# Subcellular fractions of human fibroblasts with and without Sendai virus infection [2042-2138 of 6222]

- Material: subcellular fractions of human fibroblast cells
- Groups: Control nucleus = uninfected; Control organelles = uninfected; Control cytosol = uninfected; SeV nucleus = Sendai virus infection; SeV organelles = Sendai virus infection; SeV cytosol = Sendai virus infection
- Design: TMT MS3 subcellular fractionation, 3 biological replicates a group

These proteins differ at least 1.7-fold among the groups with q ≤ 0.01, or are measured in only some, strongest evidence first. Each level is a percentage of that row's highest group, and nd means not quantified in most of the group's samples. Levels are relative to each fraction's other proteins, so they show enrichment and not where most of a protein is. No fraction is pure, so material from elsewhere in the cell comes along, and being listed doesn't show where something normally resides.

ATP synthase F(1) complex subunit beta, mitochondrial (ATP5F1B): Control nucleus = 91, Control organelles = 94, Control cytosol = 23, SeV nucleus = 82, SeV organelles = 100, SeV cytosol = 24; Protocadherin Fat 1 (FAT1): Control nucleus = 65, Control organelles = 100, Control cytosol = 25, SeV nucleus = 60, SeV organelles = 93, SeV cytosol = 26; Caveolin-2 (CAV2): Control nucleus = 58, Control organelles = 100, Control cytosol = 15, SeV nucleus = 55, SeV organelles = 92, SeV cytosol = 14; Chromodomain-helicase-DNA-binding protein 2 (CHD2): Control nucleus = 100, Control organelles = 23, Control cytosol = 30, SeV nucleus = 96, SeV organelles = 20, SeV cytosol = 31; Collagen alpha-2(I) chain (COL1A2): Control nucleus = 81, Control organelles = 100, Control cytosol = 26, SeV nucleus = 64, SeV organelles = 75, SeV cytosol = 23; AP-1 complex subunit beta-1 (AP1B1): Control nucleus = 21, Control organelles = 57, Control cytosol = 100, SeV nucleus = 21, SeV organelles = 64, SeV cytosol = 98; Protein O-glucosyltransferase 1 (POGLUT1): Control nucleus = 77, Control organelles = 93, Control cytosol = 27, SeV nucleus = 75, SeV organelles = 100, SeV cytosol = 26; Mitochondrial Rho GTPase 1 (RHOT1): Control nucleus = 77, Control organelles = 100, Control cytosol = 21, SeV nucleus = 76, SeV organelles = 93, SeV cytosol = 19; NF-kappa-B-activating protein (NKAP): Control nucleus = 72, Control organelles = 20, Control cytosol = 20, SeV nucleus = 100, SeV organelles = 20, SeV cytosol = 17; YTH domain-containing protein 1 (YTHDC1): Control nucleus = 100, Control organelles = 19, Control cytosol = 37, SeV nucleus = 96, SeV organelles = 20, SeV cytosol = 36; E3 ubiquitin-protein ligase UBR2 (UBR2): Control nucleus = 19, Control organelles = 24, Control cytosol = 100, SeV nucleus = 19, SeV organelles = 25, SeV cytosol = 93; DNA excision repair protein ERCC-5 (ERCC5): Control nucleus = 99, Control organelles = 25, Control cytosol = 38, SeV nucleus = 100, SeV organelles = 19, SeV cytosol = 40; Nucleolar protein 6 (NOL6): Control nucleus = 93, Control organelles = 26, Control cytosol = 27, SeV nucleus = 100, SeV organelles = 24, SeV cytosol = 26; Protein odr-4 homolog (ODR4): Control nucleus = 74, Control organelles = 100, Control cytosol = 17, SeV nucleus = 71, SeV organelles = 98, SeV cytosol = 16; DNA polymerase delta subunit 3 (POLD3): Control nucleus = 100, Control organelles = 26, Control cytosol = 87, SeV nucleus = 82, SeV organelles = 24, SeV cytosol = 98; Transmembrane protein 119 (TMEM119): Control nucleus = 57, Control organelles = 82, Control cytosol = 12, SeV nucleus = 61, SeV organelles = 100, SeV cytosol = 10.
Protein FAM3C (FAM3C): Control nucleus = 45, Control organelles = 100, Control cytosol = 20, SeV nucleus = 48, SeV organelles = 91, SeV cytosol = 19; SWI/SNF-related matrix-associated actin-dependent regulator of chromatin subfamily A member 4 (SMARCA4): Control nucleus = 94, Control organelles = 20, Control cytosol = 18, SeV nucleus = 100, SeV organelles = 17, SeV cytosol = 15; ATPase WRNIP1 (WRNIP1): Control nucleus = 100, Control organelles = 26, Control cytosol = 85, SeV nucleus = 94, SeV organelles = 25, SeV cytosol = 90; Mitogen-activated protein kinase kinase kinase 2 (MAP3K2): Control nucleus = 20, Control organelles = 29, Control cytosol = 100, SeV nucleus = 19, SeV organelles = 35, SeV cytosol = 90; Mitotic checkpoint protein BUB3 (BUB3): Control nucleus = 95, Control organelles = 30, Control cytosol = 37, SeV nucleus = 100, SeV organelles = 26, SeV cytosol = 37; Transmembrane protein 223 (TMEM223): Control nucleus = 87, Control organelles = 89, Control cytosol = 14, SeV nucleus = 88, SeV organelles = 100, SeV cytosol = 14; Nucleoporin NDC1 (NDC1): Control nucleus = 87, Control organelles = 63, Control cytosol = 21, SeV nucleus = 100, SeV organelles = 55, SeV cytosol = 24; Lys-63-specific deubiquitinase BRCC36 (BRCC3): Control nucleus = 28, Control organelles = 17, Control cytosol = 94, SeV nucleus = 28, SeV organelles = 19, SeV cytosol = 100; DCC-interacting protein 13-alpha (APPL1): Control nucleus = 20, Control organelles = 30, Control cytosol = 100, SeV nucleus = 23, SeV organelles = 31, SeV cytosol = 100; Probable ATP-dependent RNA helicase DDX10 (DDX10): Control nucleus = 100, Control organelles = 26, Control cytosol = 24, SeV nucleus = 100, SeV organelles = 20, SeV cytosol = 22; Dynactin subunit 2 (DCTN2): Control nucleus = 20, Control organelles = 27, Control cytosol = 98, SeV nucleus = 21, SeV organelles = 33, SeV cytosol = 100; Alpha-2-macroglobulin receptor-associated protein (LRPAP1): Control nucleus = 70, Control organelles = 100, Control cytosol = 25, SeV nucleus = 75, SeV organelles = 89, SeV cytosol = 28; Ras-related protein Rab-34 (RAB34): Control nucleus = 58, Control organelles = 100, Control cytosol = 27, SeV nucleus = 54, SeV organelles = 91, SeV cytosol = 25; Electrogenic aspartate/glutamate antiporter SLC25A13, mitochondrial (SLC25A13): Control nucleus = 64, Control organelles = 100, Control cytosol = 14, SeV nucleus = 61, SeV organelles = 81, SeV cytosol = 15; Cystathionine gamma-lyase (CTH): Control nucleus = 13, Control organelles = 18, Control cytosol = 91, SeV nucleus = 13, SeV organelles = 17, SeV cytosol = 100; Peptidylprolyl isomerase domain and WD repeat-containing protein 1 (PPWD1): Control nucleus = 93, Control organelles = 24, Control cytosol = 77, SeV nucleus = 100, SeV organelles = 21, SeV cytosol = 83.
Cip1-interacting zinc finger protein (CIZ1): Control nucleus = 100, Control organelles = 16, Control cytosol = 20, SeV nucleus = 95, SeV organelles = 16, SeV cytosol = 16; Glutamine and serine-rich protein 1 (QSER1): Control nucleus = 100, Control organelles = 24, Control cytosol = 22, SeV nucleus = 92, SeV organelles = 16, SeV cytosol = 19; Ribosomal biogenesis protein LAS1L (LAS1L): Control nucleus = 97, Control organelles = 27, Control cytosol = 26, SeV nucleus = 100, SeV organelles = 19, SeV cytosol = 21; Interferon regulatory factor 2-binding protein 2 (IRF2BP2): Control nucleus = 100, Control organelles = 22, Control cytosol = 34, SeV nucleus = 94, SeV organelles = 20, SeV cytosol = 30; N-alpha-acetyltransferase 50 (NAA50): Control nucleus = 18, Control organelles = 28, Control cytosol = 100, SeV nucleus = 18, SeV organelles = 30, SeV cytosol = 98; Core-binding factor subunit beta (CBFB): Control nucleus = 39, Control organelles = 23, Control cytosol = 100, SeV nucleus = 43, SeV organelles = 23, SeV cytosol = 96; Pyridoxal-dependent decarboxylase domain-containing protein 1 (PDXDC1): Control nucleus = 18, Control organelles = 23, Control cytosol = 94, SeV nucleus = 24, SeV organelles = 23, SeV cytosol = 100; RNA-binding protein 45 (RBM45): Control nucleus = 97, Control organelles = 24, Control cytosol = 19, SeV nucleus = 100, SeV organelles = 21, SeV cytosol = 18; Serine/threonine-protein kinase VRK2 (VRK2): Control nucleus = 94, Control organelles = 64, Control cytosol = 19, SeV nucleus = 100, SeV organelles = 65, SeV cytosol = 19; Arf-GAP with coiled-coil, ANK repeat and PH domain-containing protein 2 (ACAP2): Control nucleus = 27, Control organelles = 47, Control cytosol = 96, SeV nucleus = 24, SeV organelles = 49, SeV cytosol = 100; Immunity-related GTPase family Q protein (IRGQ): Control nucleus = 15, Control organelles = 17, Control cytosol = 100, SeV nucleus = 21, SeV organelles = 18, SeV cytosol = 88; DnaJ homolog subfamily C member 14 (DNAJC14): Control nucleus = 75, Control organelles = 100, Control cytosol = 15, SeV nucleus = 71, SeV organelles = 94, SeV cytosol = 16; Calpain-7 (CAPN7): Control nucleus = 19, Control organelles = 35, Control cytosol = 100, SeV nucleus = 21, SeV organelles = 32, SeV cytosol = 99; WD repeat-containing protein 26 (WDR26): Control nucleus = 80, Control organelles = 27, Control cytosol = 100, SeV nucleus = 87, SeV organelles = 26, SeV cytosol = 100; Ankyrin repeat and IBR domain-containing protein 1 (ANKIB1): Control nucleus = 21, Control organelles = 39, Control cytosol = 92, SeV nucleus = 22, SeV organelles = 41, SeV cytosol = 100; Probable RNA polymerase II nuclear localization protein SLC7A6OS (SLC7A6OS): Control nucleus = 19, Control organelles = 22, Control cytosol = 100, SeV nucleus = 19, SeV organelles = 21, SeV cytosol = 82.
mRNA cap guanine-N(7) methyltransferase (RNMT): Control nucleus = 96, Control organelles = 22, Control cytosol = 49, SeV nucleus = 100, SeV organelles = 21, SeV cytosol = 47; Anoctamin-6 (ANO6): Control nucleus = 52, Control organelles = 100, Control cytosol = 22, SeV nucleus = 55, SeV organelles = 97, SeV cytosol = 19; Transmembrane emp24 domain-containing protein 9 (TMED9): Control nucleus = 48, Control organelles = 99, Control cytosol = 23, SeV nucleus = 49, SeV organelles = 100, SeV cytosol = 21; Transmembrane protein 209 (TMEM209): Control nucleus = 94, Control organelles = 34, Control cytosol = 16, SeV nucleus = 100, SeV organelles = 33, SeV cytosol = 16; Vesicle-associated membrane protein 2 (VAMP2): Control nucleus = 35, Control organelles = 100, Control cytosol = 17, SeV nucleus = 34, SeV organelles = 95, SeV cytosol = 17; Protein furry homolog-like (FRYL): Control nucleus = 22, Control organelles = 51, Control cytosol = 94, SeV nucleus = 21, SeV organelles = 50, SeV cytosol = 100; E3 ubiquitin-protein ligase BRE1B (RNF40): Control nucleus = 100, Control organelles = 21, Control cytosol = 23, SeV nucleus = 88, SeV organelles = 19, SeV cytosol = 19; Serine/threonine-protein phosphatase 2A 65 kDa regulatory subunit A alpha isoform (PPP2R1A): Control nucleus = 26, Control organelles = 27, Control cytosol = 97, SeV nucleus = 26, SeV organelles = 29, SeV cytosol = 100; Nuclear receptor corepressor 1 (NCOR1): Control nucleus = 100, Control organelles = 25, Control cytosol = 33, SeV nucleus = 98, SeV organelles = 23, SeV cytosol = 35; ATP-dependent zinc metalloprotease YME1L1 (YME1L1): Control nucleus = 69, Control organelles = 100, Control cytosol = 20, SeV nucleus = 69, SeV organelles = 89, SeV cytosol = 20; 26S proteasome non-ATPase regulatory subunit 4 (PSMD4): Control nucleus = 28, Control organelles = 22, Control cytosol = 99, SeV nucleus = 29, SeV organelles = 20, SeV cytosol = 100; Crooked neck-like protein 1 (CRNKL1): Control nucleus = 93, Control organelles = 33, Control cytosol = 24, SeV nucleus = 100, SeV organelles = 27, SeV cytosol = 21; NGFI-A-binding protein 2 (NAB2): Control nucleus = 100, Control organelles = 24, Control cytosol = 81, SeV nucleus = 98, SeV organelles = 23, SeV cytosol = 98; NADH dehydrogenase [ubiquinone] iron-sulfur protein 8, mitochondrial (NDUFS8): Control nucleus = 89, Control organelles = 100, Control cytosol = 18, SeV nucleus = 81, SeV organelles = 89, SeV cytosol = 18; Microtubule-associated protein RP/EB family member 2 (MAPRE2): Control nucleus = 20, Control organelles = 31, Control cytosol = 100, SeV nucleus = 22, SeV organelles = 33, SeV cytosol = 91; KH domain-containing RNA-binding protein QKI (QKI): Control nucleus = 100, Control organelles = 30, Control cytosol = 23, SeV nucleus = 97, SeV organelles = 29, SeV cytosol = 22.
DNA repair protein XRCC4 (XRCC4): Control nucleus = 87, Control organelles = 26, Control cytosol = 100, SeV nucleus = 83, SeV organelles = 25, SeV cytosol = 97; RNA-binding protein with serine-rich domain 1 (RNPS1): Control nucleus = 99, Control organelles = 20, Control cytosol = 26, SeV nucleus = 100, SeV organelles = 14, SeV cytosol = 26; 5'-AMP-activated protein kinase subunit gamma-1 (PRKAG1): Control nucleus = 18, Control organelles = 31, Control cytosol = 100, SeV nucleus = 18, SeV organelles = 40, SeV cytosol = 94; Myelin expression factor 2 (MYEF2): Control nucleus = 93, Control organelles = 23, Control cytosol = 16, SeV nucleus = 100, SeV organelles = 23, SeV cytosol = 14; Ras-related protein Rab-8A (RAB8A): Control nucleus = 69, Control organelles = 100, Control cytosol = 20, SeV nucleus = 65, SeV organelles = 93, SeV cytosol = 18; Serine/threonine-protein phosphatase 2A 56 kDa regulatory subunit delta isoform (PPP2R5D): Control nucleus = 22, Control organelles = 24, Control cytosol = 100, SeV nucleus = 22, SeV organelles = 28, SeV cytosol = 97; Zinc finger CCHC domain-containing protein 8 (ZCCHC8): Control nucleus = 92, Control organelles = 26, Control cytosol = 28, SeV nucleus = 100, SeV organelles = 22, SeV cytosol = 32; Tyrosine-protein phosphatase non-receptor type 23 (PTPN23): Control nucleus = 24, Control organelles = 45, Control cytosol = 100, SeV nucleus = 24, SeV organelles = 51, SeV cytosol = 100; [F-actin]-monooxygenase MICAL2 (MICAL2): Control nucleus = 72, Control organelles = 93, Control cytosol = 29, SeV nucleus = 68, SeV organelles = 100, SeV cytosol = 26; E3 ubiquitin-protein ligase HECW2 (HECW2): Control nucleus = 18, Control organelles = 34, Control cytosol = 100, SeV nucleus = 18, SeV organelles = 34, SeV cytosol = 98; Probable ATP-dependent RNA helicase DDX49 (DDX49): Control nucleus = 100, Control organelles = 22, Control cytosol = 17, SeV nucleus = 94, SeV organelles = 20, SeV cytosol = 18; UBX domain-containing protein 7 (UBXN7): Control nucleus = 73, Control organelles = 23, Control cytosol = 95, SeV nucleus = 62, SeV organelles = 21, SeV cytosol = 100; Gasdermin-E (GSDME): Control nucleus = 19, Control organelles = 31, Control cytosol = 90, SeV nucleus = 18, SeV organelles = 36, SeV cytosol = 100; Protein DDI1 homolog 2 (DDI2): Control nucleus = 19, Control organelles = 20, Control cytosol = 89, SeV nucleus = 20, SeV organelles = 19, SeV cytosol = 100; Growth hormone-inducible transmembrane protein (GHITM): Control nucleus = 72, Control organelles = 100, Control cytosol = 21, SeV nucleus = 61, SeV organelles = 89, SeV cytosol = 20; PHD finger protein 6 (PHF6): Control nucleus = 100, Control organelles = 25, Control cytosol = 26, SeV nucleus = 90, SeV organelles = 24, SeV cytosol = 21.
Mitochondrial ribosome-associated GTPase 1 (MTG1): Control nucleus = 67, Control organelles = 100, Control cytosol = 17, SeV nucleus = 65, SeV organelles = 87, SeV cytosol = 20; Dipeptidyl peptidase 4 (DPP4): Control nucleus = 49, Control organelles = 100, Control cytosol = 19, SeV nucleus = 48, SeV organelles = 94, SeV cytosol = 19; Protein SDA1 homolog (SDAD1): Control nucleus = 100, Control organelles = 26, Control cytosol = 28, SeV nucleus = 98, SeV organelles = 23, SeV cytosol = 25; Rho GTPase-activating protein 35 (ARHGAP35): Control nucleus = 24, Control organelles = 42, Control cytosol = 100, SeV nucleus = 24, SeV organelles = 42, SeV cytosol = 97; E3 ubiquitin-protein ligase TRIM33 (TRIM33): Control nucleus = 89, Control organelles = 19, Control cytosol = 32, SeV nucleus = 100, SeV organelles = 18, SeV cytosol = 29; Something about silencing protein 10 (UTP3): Control nucleus = 88, Control organelles = 23, Control cytosol = 18, SeV nucleus = 100, SeV organelles = 23, SeV cytosol = 15; Serine/arginine-rich splicing factor 7 (SRSF7): Control nucleus = 100, Control organelles = 23, Control cytosol = 27, SeV nucleus = 99, SeV organelles = 20, SeV cytosol = 24; Zinc transporter SLC39A7 (SLC39A7): Control nucleus = 47, Control organelles = 71, Control cytosol = 13, SeV nucleus = 42, SeV organelles = 100, SeV cytosol = 11; DNA polymerase alpha catalytic subunit (POLA1): Control nucleus = 72, Control organelles = 26, Control cytosol = 93, SeV nucleus = 68, SeV organelles = 23, SeV cytosol = 100; WASH complex subunit 2A (WASHC2A): Control nucleus = 25, Control organelles = 69, Control cytosol = 99, SeV nucleus = 26, SeV organelles = 74, SeV cytosol = 100; Cyclin-dependent kinase 11B (CDK11B): Control nucleus = 94, Control organelles = 23, Control cytosol = 68, SeV nucleus = 100, SeV organelles = 22, SeV cytosol = 65; Glutathione-specific gamma-glutamylcyclotransferase 2 (CHAC2): Control nucleus = 16, Control organelles = 15, Control cytosol = 100, SeV nucleus = 14, SeV organelles = 16, SeV cytosol = 95; Microspherule protein 1 (MCRS1): Control nucleus = 100, Control organelles = 20, Control cytosol = 16, SeV nucleus = 94, SeV organelles = 19, SeV cytosol = 15; DNA-directed RNA polymerase II subunit RPB7 (POLR2G): Control nucleus = 100, Control organelles = 24, Control cytosol = 51, SeV nucleus = 93, SeV organelles = 21, SeV cytosol = 52; Proteasome subunit beta type-8 (PSMB8): Control nucleus = 28, Control organelles = 21, Control cytosol = 80, SeV nucleus = 29, SeV organelles = 20, SeV cytosol = 100; Serine/threonine-protein kinase tousled-like 1 (TLK1): Control nucleus = 86, Control organelles = 24, Control cytosol = 19, SeV nucleus = 100, SeV organelles = 24, SeV cytosol = 15.
Neuropilin-2 (NRP2): Control nucleus = 36, Control organelles = 59, Control cytosol = 20, SeV nucleus = 60, SeV organelles = 100, SeV cytosol = 20.